== Polar metabolites and lipids in mouse epididymal white adipose tissue across six anesthesia and euthanasia methods ==

Adult male C57BL/6J mice were fasted for five hours, then killed by cervical dislocation, carbon dioxide or isoflurane overdose, or kept alive under deep anesthesia with continuous isoflurane, ketamine or pentobarbital while tissues were removed. Epididymal fat was taken within about three minutes and frozen in liquid nitrogen. Once circulation stops, tissues become ischemic, so energy metabolites break down and anaerobic products can build up before freezing.

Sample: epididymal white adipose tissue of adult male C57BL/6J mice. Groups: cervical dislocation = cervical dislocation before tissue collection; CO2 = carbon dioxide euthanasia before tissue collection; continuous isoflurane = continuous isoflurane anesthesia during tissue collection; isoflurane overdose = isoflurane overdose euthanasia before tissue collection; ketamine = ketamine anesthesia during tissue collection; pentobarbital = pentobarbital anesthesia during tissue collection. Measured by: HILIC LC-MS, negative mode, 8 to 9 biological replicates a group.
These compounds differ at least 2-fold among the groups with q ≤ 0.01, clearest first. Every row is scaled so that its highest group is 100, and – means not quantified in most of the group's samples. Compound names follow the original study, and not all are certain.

name,cervical dislocation,CO2,continuous isoflurane,isoflurane overdose,ketamine,pentobarbital
Uracil,63,89,40,100,41,19
Succinic acid,67,100,30,89,45,24
Uridine,65,100,47,99,50,31
PC 38:6,47,50,51,47,100,33
PC 36:4,47,48,46,49,100,36
PC 34:2,50,44,46,50,100,35
Oleic acid,100,62,78,82,93,36
Lactic acid,86,100,58,81,40,55
Palmitic acid,90,73,76,77,100,39
Xanthine,54,100,83,58,35,28
Glycerol 3-phosphate,69,100,76,78,51,40
Phosphocreatine,49,59,100,43,54,92
Glycine,100,59,74,47,86,60
4-Aminobenzoic acid or Anthranilic acid,100,53,66,43,78,52
Arginine,100,61,75,50,88,65

Uracil, uridine and succinic acid are highest after carbon dioxide, cervical dislocation or isoflurane overdose, and lower in the three groups kept under anesthesia; succinate builds up when oxygen runs out. Phosphatidylcholine species peak in the ketamine group. The pentobarbital group reads lower across most rows.